Plasma proteins of wild-type and TCRα-deficient mice, naive or systemically infected with Candida albicans

Heparinised blood plasma was collected from wild-type C57BL/6J mice and from TCRα-knockout mice, which lack αβ T cells, either uninfected or after systemic Candida albicans infection as a model of sepsis. The study proposes that circulating histones released downstream of T cells drive G-CSF release and shorten the lifespan of mature neutrophils, shifting the neutrophil pool toward immature cells. The knockout line was made in 129-derived stem cells and backcrossed to C57BL/6, so a small 129 genomic region flanks the targeted gene.

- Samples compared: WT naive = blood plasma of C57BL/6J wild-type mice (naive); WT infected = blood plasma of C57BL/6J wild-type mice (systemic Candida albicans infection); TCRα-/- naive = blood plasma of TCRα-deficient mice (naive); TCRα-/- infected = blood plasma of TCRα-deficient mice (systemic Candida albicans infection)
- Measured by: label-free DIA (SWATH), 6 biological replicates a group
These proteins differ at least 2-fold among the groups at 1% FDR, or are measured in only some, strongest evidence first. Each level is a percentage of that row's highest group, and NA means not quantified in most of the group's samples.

Gene name	WT naive	WT infected	TCRα-/- naive	TCRα-/- infected
Saa2	<1	100	<1	29
Apcs	1	91	3	100
Saa1	NA	100	<1	4
Orm2	<1	89	3	100
Serpina3n	3	100	3	33
Lrg1	5	100	12	58
Aldob	2	100	4	<1
Lcn2	NA	100	<1	2
Itih4	9	100	11	67
Orm1	9	100	15	78
Scgb1a1	3	100	NA	5
Gstm1	2	100	1	1
Mbl2	100	8	84	24
Itih3	9	100	18	74
Fga	3	100	17	43
Pkm	9	100	6	24
Fgg	4	100	19	51
Cpb2	15	100	20	67
Hpx	13	100	21	69
Aldoa	2	100	NA	11
Mdh1	5	100	NA	4
Serpina10	10	50	17	100
Nme1/Nme2	11	100	NA	5
Rbp4	100	18	74	19
Fgb	6	100	19	79
Rida	6	100	3	NA
Actb/Actg1	13	100	9	16
Lifr	75	14	100	42
Ltf	21	100	20	26
Cp	19	100	24	48
Igfals	100	12	75	53
Eno1	NA	100	NA	9
Apoc1	59	16	37	100
Apoc4	100	14	90	81
Ppia	15	100	8	16
Ambp	21	100	25	62
Qsox1	28	100	40	75
Hsp90aa1/Hsp90ab1	13	100	NA	9
Sod1	21	100	11	21
Dbi	10	100	NA	11
Serpind1	83	23	100	81
Apob	21	100	23	55
Mup17/Mup2	20	100	46	27
Azgp1	100	27	96	83
Txn	14	100	10	19
Igha	52	100	18	17
Gpld1	100	27	96	70
Pltp	100	28	65	51
Acta2	26	100	16	18
Eef1a1	15	100	7	16
Mup2	21	100	40	27
Prdx6	19	100	NA	11
Apoc2	90	29	100	79
Apoc3	100	28	95	78
Saa4	29	34	38	100
Mif	14	100	NA	12
Prdx1	25	100	15	13
Gpx1	31	100	14	27
Proz	53	29	77	100
Agt	40	100	30	39
Apom	92	28	100	78
Pgk1	NA	100	NA	12
Ldha	13	100	NA	16
Apoe	31	100	29	65
Pla2g7	22	100	25	49
C5	71	29	99	100
Serpina6	100	19	69	25
Tpi1	13	100	NA	12
Cfh	37	92	41	100
Pygm	NA	100	NA	17
Ttr	100	47	71	29
Ighv5-17	28	17	100	64
Ywhaz	13	100	NA	NA
Gapdh	44	100	11	36
Apoa2	100	22	72	64
C9	46	31	80	100
Adh1	15	100	13	NA
C8a	33	49	71	100
Pon1	100	22	73	56
Hspa5	14	100	NA	25
Apon	32	38	44	100
Serpinc1	100	41	81	75
Pfn1	33	100	18	20
Mup3	NA	100	NA	24
Proc	56	33	63	100
Hrg	62	39	73	100
Adipoq	100	59	60	37
Lbp	NA	100	27	85
A1bg	77	20	100	29
Lcp1	29	100	NA	23
H2-Q10	100	39	89	60
Hspa8	18	100	19	26
Itih2	55	100	46	43
C1qc	45	25	64	100
C8g	41	50	72	100
Retnlg	48	100	32	25
Rnase4	NA	100	27	55
Sod3	100	96	57	38
Vtn	50	41	58	100
F13b	100	43	84	61
C8b	36	52	67	100
Apoa4	40	100	44	31
P01878	64	100	39	26
Cfb	40	100	44	53
Serpinf2	76	45	82	100
Cpn2	100	50	94	78
Icam1	37	100	NA	28
C3	48	48	53	100
Mgam	100	50	80	38
Afm	100	37	81	45
AI182371	94	35	96	100
Lcat	43	100	49	71
C1qa	43	31	59	100
Il1rap	100	39	53	56
Il18bp	NA	100	31	67
Ces1c	100	34	83	51
C1qb	38	35	58	100
F7	31	NA	39	100
Spp2	100	83	94	43
Tuba4a	NA	100	NA	29
P01787	100	31	78	73
Serping1	50	100	49	75
Ighv7-1	63	39	100	83
Gpx3	100	48	92	72
Clec3b	100	47	57	42
Serpina3m	40	100	56	62
C4b	45	52	56	100
Serpina1d	100	49	68	59
Kng2	45	100	47	100
Hgfac	100	45	96	84
Cst3	NA	100	NA	41
Apod	53	100	48	63
Ca3	100	79	NA	52
Prg4	NA	100	NA	46
Prdx5	NA	100	NA	NA
Igfbp1	NA	100	NA	NA
Gsta3	NA	100	NA	NA
Akr1a1	NA	100	NA	NA
Gpd1	NA	100	NA	NA
Ldhb	NA	100	NA	NA
Fah	NA	100	NA	NA
Chil3	NA	100	NA	NA
Fbp1	NA	100	NA	NA
Sord	NA	100	NA	NA
Idh1	NA	100	NA	NA
Ckm	NA	100	NA	NA
Serpina3f	NA	100	NA	NA

Classic acute-phase proteins, including serum amyloid A1 and A2, lipocalin-2, alpha-1-acid glycoprotein 1 and Serpina3n, peak in infected wild-type plasma, while serum amyloid A1 and lipocalin-2 are far lower in infected knockouts; serum amyloid P and Orm2 peak in infected knockouts instead. Infected wild-type plasma also carries intracellular enzymes such as aldolase B, Gstm1, pyruvate kinase and cytoplasmic malate dehydrogenase, consistent with leakage from damaged cells, for example the liver, during infection.